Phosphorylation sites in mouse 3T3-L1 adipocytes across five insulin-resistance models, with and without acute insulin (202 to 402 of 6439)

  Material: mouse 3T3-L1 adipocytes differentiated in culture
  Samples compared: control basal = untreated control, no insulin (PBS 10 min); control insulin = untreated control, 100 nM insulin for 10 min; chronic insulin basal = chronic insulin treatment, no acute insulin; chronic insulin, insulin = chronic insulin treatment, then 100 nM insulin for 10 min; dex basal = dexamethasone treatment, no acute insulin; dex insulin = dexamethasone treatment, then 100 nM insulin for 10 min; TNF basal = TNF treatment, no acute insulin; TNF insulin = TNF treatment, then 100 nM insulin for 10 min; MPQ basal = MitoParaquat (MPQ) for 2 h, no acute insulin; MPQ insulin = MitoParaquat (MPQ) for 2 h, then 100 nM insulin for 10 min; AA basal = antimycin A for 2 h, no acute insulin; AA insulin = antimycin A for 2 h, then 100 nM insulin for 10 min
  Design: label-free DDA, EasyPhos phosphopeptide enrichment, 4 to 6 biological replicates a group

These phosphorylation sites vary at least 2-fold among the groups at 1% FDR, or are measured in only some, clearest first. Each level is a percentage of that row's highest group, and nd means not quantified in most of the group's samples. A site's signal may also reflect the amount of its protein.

Gene,Site,Accession,Description,control basal,control insulin,chronic insulin basal,"chronic insulin, insulin",dex basal,dex insulin,TNF basal,TNF insulin,MPQ basal,MPQ insulin,AA basal,AA insulin
Taf15,S373,Q8BQ46,"TAF15 RNA polymerase II, TATA box binding protein (TBP)-associated factor",17,73,6,nd,29,100,20,64,16,90,28,87
Palm,T141 and/or T145,Q9Z0P4,Paralemmin-1,82,19,89,82,27,13,87,24,100,29,70,22
Gsk3b,S9,Q9WV60,Glycogen synthase kinase-3 beta,17,100,17,49,10,70,8,68,13,94,12,84
Tbc1d5,S565 and/or S568,Q80XQ2,TBC1 domain family member 5,26,24,11,11,85,100,28,26,22,25,93,78
Spp1,S290,P10923,Osteopontin,11,12,21,24,nd,5,100,94,10,11,10,10
Mcat,S41,Q8R3F5,"Malonyl-CoA-acyl carrier protein transacylase, mitochondrial",22,20,15,14,84,100,22,20,20,19,13,13
Gigyf2,S30,Q6Y7W8,GRB10-interacting GYF protein 2,10,80,11,42,7,100,10,39,10,68,6,29
Irs2,S604,P81122,Insulin receptor substrate 2,27,63,13,25,47,100,22,50,27,69,33,58
Pcdh7,S974,A0A0A6YY83,Protocadherin 7,19,15,23,24,6,nd,100,92,23,23,27,22
Nrip1,S808,Q8CBD1,Nuclear receptor-interacting protein 1,22,68,12,17,48,100,13,35,22,72,24,43
Phf14,S828,Q9D4H9,PHD finger protein 14,18,100,6,18,12,81,12,72,10,96,18,70
Mideas,T647 and/or S653,E9Q2I4,Mitotic deacetylase associated SANT domain protein,18,100,14,25,19,67,15,46,13,76,19,54
Foxp4,S296,Q9DBY0,Forkhead box protein P4,15,49,12,24,17,51,49,100,5,47,18,32
Tsc22d4,S271,Q9EQN3,TSC22 domain family protein 4,14,79,12,57,14,65,18,79,10,100,9,59
Cmtm4,T208,Q8CJ61,CKLF-like MARVEL transmembrane domain-containing protein 4,4,100,6,13,3,26,9,44,4,73,6,59
Stmn1,S38,P54227,Stathmin,10,23,11,23,6,16,83,100,9,25,8,15
Tns2,S1003,Q8CGB6,Tensin-2,27,100,12,18,18,92,22,78,21,82,16,49
Pdlim5,S137,Q8CI51,PDZ and LIM domain protein 5,14,100,10,83,7,72,26,99,16,97,7,55
Pi4k2a,S51,Q2TBE6,Phosphatidylinositol 4-kinase type 2-alpha,18,100,17,32,12,66,16,47,15,69,13,40
MGI:2138299,S193,Q922M7,Ashwin,8,70,11,27,12,100,15,73,10,85,11,51
Tom1,S405,O88746,Target of Myb1 membrane trafficking protein,8,11,3,3,26,30,10,12,10,7,100,92
Ahnak,S5553,E9Q616,AHNAK nucleoprotein,12,98,13,47,14,70,13,89,10,100,12,80
Irs1,S632,P35569,Insulin receptor substrate 1,2,92,nd,2,nd,25,4,63,nd,100,nd,48
Sync,S32,Q9EPM5,Syncoilin,18,27,62,57,4,11,91,100,19,42,26,30
Stim1,S519,P70302,Stromal interaction molecule 1,8,10,5,3,61,100,15,8,14,10,46,42
Lpin1,S356,Q91ZP3,Phosphatidate phosphatase LPIN1,7,38,4,23,8,100,3,22,4,40,5,26
Rps6ka3,S375,P18654,Ribosomal protein S6 kinase alpha-3,nd,100,nd,27,nd,60,nd,69,3,96,3,61
Larp1,T765,Q6ZQ58,La-related protein 1,24,55,20,51,38,100,15,39,18,55,5,15
Pcbp1,S264,P60335,Poly(rC)-binding protein 1,10,100,10,72,8,58,7,61,9,74,8,42
Rab11fip2,S388,G3XA57,Rab11 family-interacting protein 2,10,100,nd,41,11,90,13,88,nd,98,5,63
Sh3pxd2a,S721,O89032,SH3 and PX domain-containing protein 2A,22,64,13,21,83,100,20,57,18,60,71,97
Palld,S901,Q9ET54,Palladin,29,100,36,55,11,25,44,95,14,66,17,49
Rab3gap1,S536,Q80UJ7,Rab3 GTPase-activating protein catalytic subunit,nd,100,nd,nd,nd,87,nd,26,nd,80,1,47
Tpr,T2205,F6ZDS4,Nucleoprotein TPR,nd,35,nd,nd,6,100,nd,34,2,57,nd,32
Synm,S780,Q70IV5,Synemin,12,13,10,13,55,100,17,25,12,14,12,11
Nup214,S1365,Q80U93,Nuclear pore complex protein Nup214,2,5,nd,nd,31,17,nd,3,2,5,100,90
Phf11,S17,A6H5X4,PHD finger protein 11,11,10,8,13,nd,nd,100,81,13,13,10,8
Trafd1,S450,Q3UDK1,TRAF-type zinc finger domain-containing protein 1,11,49,10,41,29,100,21,98,14,72,12,35
Irs2,Y671,P81122,Insulin receptor substrate 2,15,10,39,30,45,100,nd,2,19,12,11,53
Phf8,S984,Q80TJ7,Histone lysine demethylase PHF8,8,68,8,22,23,100,10,62,11,74,12,58
Sin3a,S431,Q60520,Paired amphipathic helix protein Sin3a,5,100,nd,8,13,84,nd,61,5,82,5,67
U2surp,S244,Q6NV83,U2 snRNP-associated SURP motif-containing protein,18,100,15,14,19,77,11,52,15,85,10,70
Nfia,T395,Q02780,Nuclear factor 1 A-type,10,65,3,10,14,100,3,20,7,70,8,42
Spp1,S283,P10923,Osteopontin,11,12,17,14,2,3,100,76,11,16,12,10
Arhgap22,S397,Q8BL80,Rho GTPase-activating protein 22,6,84,13,98,nd,30,nd,72,nd,100,6,73
Nfkb2,T425,Q9WTK5,Nuclear factor NF-kappa-B p100 subunit,14,10,10,12,nd,3,87,100,11,12,10,10
Lsp1,S243,P19973,Lymphocyte-specific protein 1,85,78,80,84,9,9,68,64,96,89,100,79
Ifnar2,S403,O35664,Interferon alpha/beta receptor 2,20,15,24,17,18,16,100,79,20,18,17,16
Slc1a5,S518,P51912,Neutral amino acid transporter B(0),7,5,5,2,100,68,6,6,6,4,13,7
Sos1,T1249 and/or S1251,Q62245,Son of sevenless homolog 1,18,100,nd,35,nd,54,14,66,12,83,6,55
Tns3,S745,Q5SSZ5,Tensin-3,12,59,10,34,nd,49,nd,100,6,61,5,52
Lipe,S651,P54310,Hormone-sensitive lipase,77,21,36,7,100,38,38,12,85,18,46,28
Nos3,S46,P70313,Nitric oxide synthase 3,62,100,29,32,nd,3,13,29,48,71,41,71
Dbnl,S291,Q62418,Drebrin-like protein,20,81,14,33,9,81,28,81,20,100,18,66
Mtfr1l,S100,Q9CWE0,Mitochondrial fission regulator 1-like,20,18,11,10,100,78,26,22,22,24,36,24
Vps26b,S304,Q8C0E2,Vacuolar protein sorting-associated protein 26B,7,5,nd,nd,30,29,5,4,4,2,91,100
Tmod3,S71,Q9JHJ0,Tropomodulin-3,nd,55,nd,4,nd,100,nd,75,nd,59,nd,34
Mepce,S126,Q8K3A9,7SK snRNA methylphosphate capping enzyme,9,85,nd,20,11,100,nd,55,6,75,9,54
Slmap,S148,Q3URD3,Sarcolemmal membrane-associated protein,12,100,13,23,11,84,18,58,13,94,13,59
Araf,T181,P04627,Serine/threonine-protein kinase A-Raf,9,100,nd,14,2,48,2,41,3,69,1,51
Tnks1bp1,T131,P58871,182 kDa tankyrase-1-binding protein,9,74,12,41,7,50,23,91,12,100,9,59
Bbx,S159,Q8VBW5,HMG box transcription factor BBX,12,65,12,24,23,100,17,59,13,73,12,46
Zmiz2,S395,Q8CIE2,Zinc finger MIZ domain-containing protein 2,14,100,11,16,10,80,10,48,8,84,7,46
Prr14,S135,Q7TPN9,Proline-rich protein 14,14,58,11,15,44,100,11,37,11,53,10,37
Ubap2l,S436,Q80X50,Ubiquitin-associated protein 2-like,6,58,5,26,6,100,16,47,10,81,8,40
Ifi202,S37,Q9R002,Interferon-activable protein 202,15,12,8,13,nd,3,94,100,12,12,13,10
Ahnak,S211,E9Q616,AHNAK nucleoprotein,10,100,14,27,12,97,22,71,7,87,9,68
Eef2k,S448,O08796,Eukaryotic elongation factor 2 kinase,nd,5,nd,nd,76,31,3,7,nd,nd,100,95
Synpo,S134,Q8CC35,Synaptopodin,45,36,45,45,15,12,100,87,47,44,48,44
Add3,S423,Q9QYB5,Gamma-adducin,12,100,8,20,8,40,12,55,7,74,7,51
Eif4ebp1,T69,Q60876,Eukaryotic translation initiation factor 4E-binding protein 1,13,98,14,100,10,29,7,37,21,64,12,55
Eps15,S798,P42567,Epidermal growth factor receptor substrate 15,8,14,9,17,100,99,21,20,8,10,64,68
Grem2,S56,O88273,Gremlin-2,11,13,17,18,15,15,100,90,10,11,9,10
Ppp6r1,S739,Q7TSI3,Serine/threonine-protein phosphatase 6 regulatory subunit 1,12,98,19,40,20,100,20,86,14,97,11,60
Slx9,S38,P58468,Ribosome biogenesis protein SLX9 homolog,18,68,24,38,33,100,32,60,20,66,18,42
Mff,S131,Q6PCP5,Mitochondrial fission factor,28,70,19,34,55,100,26,53,25,75,16,39
Bod1l,S236,E9Q6J5,Biorientation of chromosomes in cell division protein 1-like 1,9,83,3,5,12,75,9,63,6,100,16,72
Asap1,S858,Q9QWY8,"Arf-GAP with SH3 domain, ANK repeat and PH domain-containing protein 1",24,81,31,49,11,64,40,100,25,71,31,69
Marcks,S46,P26645,Myristoylated alanine-rich C-kinase substrate,56,44,63,70,9,8,94,100,55,53,60,56
Irf2bpl,S69,Q8K3X4,Probable E3 ubiquitin-protein ligase IRF2BPL,15,19,20,24,68,100,19,20,15,22,14,17
Pde3b,S273,Q61409,"cGMP-inhibited 3',5'-cyclic phosphodiesterase 3B",14,100,5,23,21,49,5,22,11,79,11,66
Nop2,S59,Q922K7,28S rRNA (cytosine-C(5))-methyltransferase,16,100,7,8,13,97,17,48,11,69,8,52
Pwwp2b,S210,E9Q9M8,PWWP domain-containing protein 2B,26,100,30,61,13,30,28,77,20,89,27,62
Pde3b,S274,Q61409,"cGMP-inhibited 3',5'-cyclic phosphodiesterase 3B",14,100,5,23,21,49,5,22,11,79,11,66
Errfi1,S251,Q99JZ7,ERBB receptor feedback inhibitor 1,14,13,23,23,100,79,22,19,9,9,12,10
Specc1,S847,Q5SXY1,Cytospin-B,21,47,25,36,13,53,79,100,24,55,24,37
Hdgfl2,S454,Q3UMU9,Hepatoma-derived growth factor-related protein 2,10,83,7,39,17,100,19,71,8,91,7,61
Anln,S180,Q8K298,Anillin,16,12,11,9,5,2,100,90,8,6,6,8
Ppp1r12a,S507,Q9DBR7,Protein phosphatase 1 regulatory subunit 12A,11,67,11,25,26,100,15,68,7,86,17,60
Znf609,S413,Q8BZ47,Zinc finger protein 609,14,93,10,37,24,83,14,72,13,100,35,84
Lipe,S512,P54310,Hormone-sensitive lipase,94,36,44,15,34,7,30,21,100,25,66,32
Mapk8ip3,S603,Q9ESN9,C-Jun-amino-terminal kinase-interacting protein 3,8,100,2,19,5,82,11,55,6,79,7,53
Eps15l1,S695,Q60902,Epidermal growth factor receptor substrate 15-like 1,20,57,16,20,55,100,23,30,20,52,37,52
Cnbp,S49,P53996,CCHC-type zinc finger nucleic acid binding protein,16,73,16,56,38,100,8,25,19,89,33,59
Sh3pxd2a,S419,O89032,SH3 and PX domain-containing protein 2A,11,12,10,nd,89,82,7,8,9,nd,100,99
Sun2,S12,Q8BJS4,SUN domain-containing protein 2,nd,68,nd,3,22,100,nd,45,nd,51,nd,35
Sorbs2,S339,Q3UTJ2,Sorbin and SH3 domain-containing protein 2,20,19,20,24,9,11,100,79,20,21,21,18
Rprd2,S1117,Q6NXI6,Regulation of nuclear pre-mRNA domain-containing protein 2,11,84,16,7,26,100,10,57,9,85,16,57
Reps1,S708,O54916,RalBP1-associated Eps domain-containing protein 1,25,86,27,70,39,100,37,91,21,92,24,65
Camsap1,S1069,A2AHC3,Calmodulin-regulated spectrin-associated protein 1,23,100,22,37,18,86,21,69,18,91,14,56
Triobp,S555,Q99KW3,TRIO and F-actin-binding protein,16,21,63,100,10,14,30,29,19,22,17,20
Tpx2,S486,A2APB8,Targeting protein for Xklp2,10,10,8,8,4,5,100,82,3,6,4,3
Matr3,S188,Q8K310,Matrin-3,19,100,18,19,30,88,18,59,16,87,24,66
Synm,S1371,Q70IV5,Synemin,nd,nd,nd,2,100,88,22,18,6,5,3,7
Tpr,T2201,F6ZDS4,Nucleoprotein TPR,nd,47,nd,8,nd,100,<1,38,1,50,nd,34
Morc3,S563,F7BJB9,MORC family CW-type zinc finger protein 3,14,81,11,26,15,74,33,100,11,67,18,55
Nup50,S234,Q9JIH2,Nuclear pore complex protein Nup50,13,58,11,14,21,100,16,46,9,60,16,43
Pla2g4a,S437,P47713,Cytosolic phospholipase A2,71,68,61,65,11,10,78,100,72,55,67,68
Acaca,S79,Q5SWU9,Acetyl-CoA carboxylase 1,25,28,6,6,70,56,19,31,17,18,98,100
Fam193a,S648,Q8CGI1,Protein FAM193A,14,90,nd,23,16,100,20,60,10,84,20,56
Casp7,S16,P97864,Caspase-7,26,25,25,31,13,16,100,93,27,26,22,20
Synm,S1087,Q70IV5,Synemin,11,9,13,14,100,100,31,27,10,12,14,11
Bcl9l,T954,Q67FY2,B-cell CLL/lymphoma 9-like protein,14,91,20,31,21,94,18,65,10,100,14,49
Mdm2,S163,P23804,E3 ubiquitin-protein ligase Mdm2,17,87,25,72,27,100,18,68,17,94,28,61
Asap1,S854,Q9QWY8,"Arf-GAP with SH3 domain, ANK repeat and PH domain-containing protein 1",25,79,32,51,12,66,41,100,23,69,31,68
Sos1,S1120,Q62245,Son of sevenless homolog 1,16,100,6,nd,30,81,nd,54,12,83,19,76
Zc3hc1,S406,Q80YV2,Zinc finger C3HC-type protein 1,13,78,10,42,23,100,11,72,10,80,18,52
Nop56,S554,Q9D6Z1,Nucleolar protein 56,28,100,10,14,29,83,18,49,18,73,19,58
Bltp3b,S952,A2RSJ4,Bridge-like lipid transfer protein family member 3B,25,20,16,11,74,42,45,45,25,17,100,77
Plekhg3,S1138,Q4VAC9,Pleckstrin homology domain-containing family G member 3,5,74,4,16,4,54,9,49,2,100,4,46
Crtc2,T502,Q3U182,CREB-regulated transcription coactivator 2,7,74,19,14,2,100,11,30,4,70,10,32
Errfi1,S460,Q99JZ7,ERBB receptor feedback inhibitor 1,<1,9,1,14,6,100,7,8,13,10,18,4
Runx1,S212,Q03347,Runt-related transcription factor 1,36,43,59,62,11,11,100,87,16,17,16,18
Apool,S210,Q78IK4,MICOS complex subunit Mic27,89,58,7,9,24,28,92,100,60,63,47,50
Wdr33,S999,Q8K4P0,pre-mRNA 3' end processing protein WDR33,22,97,14,13,22,100,17,53,17,100,22,66
Wdr91,S257,Q7TMQ7,WD repeat-containing protein 91,30,100,24,99,13,53,19,75,25,91,21,55
Rps6kb1,S441 and/or T444,Q8BSK8,Ribosomal protein S6 kinase beta-1,8,100,12,29,12,96,5,56,nd,89,10,50
Acaca,T1195,Q5SWU9,Acetyl-CoA carboxylase 1,10,8,4,nd,11,5,8,8,8,6,100,75
Pimreg,S128,Q8BFY7,Protein PIMREG,10,10,6,nd,nd,nd,100,90,6,4,8,5
Chd1,S1619,P40201,Chromodomain-helicase-DNA-binding protein 1,nd,71,nd,nd,nd,100,3,32,nd,52,nd,44
Usp24,S1296,B1AY13,Ubiquitin carboxyl-terminal hydrolase 24,15,100,12,41,21,99,10,86,14,93,10,76
Bod1l,S632,E9Q6J5,Biorientation of chromosomes in cell division protein 1-like 1,11,81,6,20,23,92,11,87,11,100,20,82
Prag1,S131,Q571I4,Inactive tyrosine-protein kinase PRAG1,27,91,28,74,12,64,46,100,17,99,18,61
Rbms2,S33,Q8VC70,"RNA-binding motif, single-stranded-interacting protein 2",15,22,21,23,61,100,15,16,14,22,11,15
Tbc1d5,S582,Q80XQ2,TBC1 domain family member 5,nd,70,nd,2,nd,100,<1,48,nd,71,nd,39
Pcm1,S384,Q9R0L6,Pericentriolar material 1 protein,17,77,20,43,25,81,23,72,21,100,19,60
Itsn1,T970,Q9Z0R4,Intersectin-1,14,100,7,13,6,30,17,49,8,74,8,55
Cic,S1080,Q924A2,Protein capicua homolog,13,89,10,70,16,96,13,91,11,100,16,69
Nolc1,T600,E9Q5C9,Nucleolar and coiled-body phosphoprotein 1,15,39,12,14,17,51,100,98,14,42,14,29
Nfatc3,T343,P97305,"Nuclear factor of activated T-cells, cytoplasmic 3",26,100,24,24,31,96,22,52,23,84,20,63
Pikfyve,S23,Q9Z1T6,1-phosphatidylinositol 3-phosphate 5-kinase,18,100,13,21,nd,39,9,63,10,82,8,57
Sorbs1,T1207,Q62417,Sorbin and SH3 domain-containing protein 1,63,12,81,27,100,23,34,6,57,9,31,15
Golm1,S213,Q91XA2,Golgi membrane protein 1,29,24,35,39,18,14,100,90,31,30,32,27
Tbc1d2,T187,B1AVH7,TBC1 domain family member 2A,7,100,nd,9,nd,54,nd,37,4,76,8,53
Ttyh2,Y494,Q3TH73,Protein tweety homolog 2,100,62,56,48,21,19,21,15,92,72,70,59
Irf2bpl,S641,Q8K3X4,Probable E3 ubiquitin-protein ligase IRF2BPL,15,23,23,23,64,100,27,30,11,22,14,17
Tcea1,S135,P10711,Transcription elongation factor A protein 1,9,15,6,6,30,35,14,21,8,20,83,100
Marcks,S246,P26645,Myristoylated alanine-rich C-kinase substrate,54,45,55,56,15,12,76,73,79,59,100,85
Bcl9l,S951,Q67FY2,B-cell CLL/lymphoma 9-like protein,14,87,22,33,22,100,19,71,11,98,15,54
Plin1,S81,Q8CGN5,Perilipin-1,81,18,40,8,92,34,43,14,100,20,45,26
Shc1,S139,P98083,SHC-transforming protein 1,14,100,14,35,26,92,13,73,6,89,14,78
Dmtn,S29,Q9WV69,Dematin,9,nd,3,33,4,100,7,64,7,99,5,46
Prr5,S241,Q812A5,Proline-rich protein 5,32,21,34,23,100,52,29,19,25,16,66,51
Agfg1,T177,Q8K2K6,Arf-GAP domain and FG repeat-containing protein 1,64,21,100,88,44,25,95,37,66,25,49,19
Zc3hav1,S350,Q3UPF5,Zinc finger CCCH-type antiviral protein 1,17,61,15,48,9,44,28,100,17,62,15,52
Kif21a,S855,Q9QXL2,Kinesin-like protein KIF21A,nd,100,nd,14,6,37,nd,50,7,80,nd,57
Plekhg3,S1141,Q4VAC9,Pleckstrin homology domain-containing family G member 3,5,81,4,20,3,64,6,63,3,100,5,43
Mff,T112,Q6PCP5,Mitochondrial fission factor,7,62,nd,nd,nd,100,7,34,nd,57,3,36
Foxs1,S138,Q61574,Forkhead box protein S1,21,24,40,38,23,22,100,84,11,13,12,12
Map4k4,S646,P97820,Mitogen-activated protein kinase kinase kinase kinase 4,22,42,17,24,10,18,38,100,18,32,14,27
Micall2,S143,Q3TN34,MICAL-like protein 2,27,25,43,44,13,13,100,87,27,26,26,23
Nrip1,S799,Q8CBD1,Nuclear receptor-interacting protein 1,42,11,29,11,100,36,24,7,45,16,54,21
Spry4,S126,Q9WTP2,Protein sprouty homolog 4,48,78,51,100,6,8,30,39,57,80,40,75
Gab2,S532,Q9Z1S8,GRB2-associated-binding protein 2,4,60,19,27,2,100,2,44,16,60,nd,38
Nucks1,T179,Q80XU3,Nuclear ubiquitous casein and cyclin-dependent kinase substrate 1,17,15,17,17,16,13,100,76,17,16,20,19
Wdr81,S1570,Q5ND34,WD repeat-containing protein 81,8,100,nd,16,nd,38,5,52,4,75,5,40
Rab3d,S10,P35276,Ras-related protein Rab-3D,4,100,nd,7,nd,74,nd,47,nd,79,nd,49
Araf,S186,P04627,Serine/threonine-protein kinase A-Raf,9,100,nd,14,2,48,7,41,5,69,2,51
Slc7a2,S645,P18581,Cationic amino acid transporter 2,7,6,nd,nd,nd,nd,100,92,5,5,6,7
MGI:2138299,S189,Q922M7,Ashwin,66,17,71,62,100,22,87,36,73,22,70,36
Bnip3l,S165,Q9Z2F7,BCL2/adenovirus E1B 19 kDa protein-interacting protein 3-like,12,74,10,21,59,90,23,77,15,100,18,71
Pxn,S137,Q8VI36,Paxillin,12,73,16,71,12,62,6,88,10,100,5,53
Tfeb,S108,Q9R210,Transcription factor EB,21,37,41,100,28,50,17,40,27,54,10,24
Dab2ip,S702,Q3UHC7,Disabled homolog 2-interacting protein,35,100,29,34,15,42,27,62,32,85,31,61
Hbs1l,S63,Q69ZS7,HBS1-like protein,6,89,nd,53,10,86,5,77,nd,100,8,51
Arpp19,S104,P56212,cAMP-regulated phosphoprotein 19,23,3,21,8,100,25,52,13,34,8,34,16
Gorab,S87,Q8BRM2,RAB6-interacting golgin,7,71,19,37,3,40,17,100,8,83,10,53
Macf1,S3085,Q9QXZ0,"Microtubule-actin cross-linking factor 1, isoforms 1/2/3/4",81,38,81,68,22,13,68,47,100,50,91,62
Washc2,S986,Q6PGL7,WASH complex subunit 2,nd,67,7,81,nd,79,nd,100,nd,100,nd,59
Spp1,Y166,P10923,Osteopontin,21,23,37,29,2,2,59,100,24,22,19,21
Eef2k,S473,O08796,Eukaryotic elongation factor 2 kinase,28,32,20,14,81,67,31,32,29,32,100,86
Pdzd2,S1818,E9Q1M1,PDZ domain-containing protein 2,nd,100,nd,15,nd,51,9,67,nd,96,9,51
Tbc1d4,S276,Q8BYJ6,TBC1 domain family member 4,8,100,nd,16,nd,85,nd,35,7,76,nd,52
Tiam1,S231,Q60610,Rho guanine nucleotide exchange factor TIAM1,61,56,65,60,20,16,96,100,56,46,50,50
Pds5a,S1300,Q6A026,Sister chromatid cohesion protein PDS5 homolog A,35,100,14,19,37,94,25,57,25,80,27,70
Zdhhc5,S395,Q8VDZ4,Palmitoyltransferase ZDHHC5,2,61,5,7,6,44,2,39,nd,100,6,56
Evi5,S689,P97366,Ecotropic viral integration site 5 protein,31,28,16,11,54,71,26,32,24,25,94,100
Pcdh7,S1011,A0A0A6YY83,Protocadherin 7,13,20,24,29,8,2,69,100,18,28,29,nd
Cux1,S1467,P53564,Homeobox protein cut-like 1,5,69,nd,6,12,92,4,52,2,100,7,41
Washc2,S832,Q6PGL7,WASH complex subunit 2,nd,65,3,12,nd,100,11,47,nd,79,nd,45
Nos3,S1176,P70313,Nitric oxide synthase 3,13,100,nd,26,nd,nd,nd,30,9,97,nd,76
Mlxipl,S614,Q99MZ3,Carbohydrate-responsive element-binding protein,63,61,16,6,100,95,51,47,51,49,51,54
Dock5,S1832,B2RY04,Dedicator of cytokinesis protein 5,25,78,23,43,35,58,33,100,17,55,13,41
Psma5,S16,Q9Z2U1,Proteasome subunit alpha type-5,16,81,34,100,10,50,28,93,12,86,10,43
Taf9,S149,Q8VI33,Transcription initiation factor TFIID subunit 9,21,76,19,28,28,100,31,89,16,99,32,73
Arfip1,S39,G5E8V9,Arfaptin-1,5,8,nd,nd,62,22,9,9,7,8,100,77
Frs2,S503,Q8C180,Fibroblast growth factor receptor substrate 2,22,92,24,71,26,84,24,79,17,100,15,61
Mocs1,S64,Q5RKZ7,Molybdenum cofactor biosynthesis protein 1,28,24,17,18,100,90,31,25,21,20,22,18
Osbpl9,S326,A2A8Z1,Oxysterol-binding protein-related protein 9,10,6,<1,1,14,43,3,5,1,9,80,100
Ccdc125,S56,Q5U465,Coiled-coil domain-containing protein 125,88,89,52,63,nd,16,36,33,83,100,97,97
Khdrbs1,S70,Q60749,"KH domain-containing, RNA-binding, signal transduction-associated protein 1",4,77,<1,25,6,100,8,55,2,64,9,34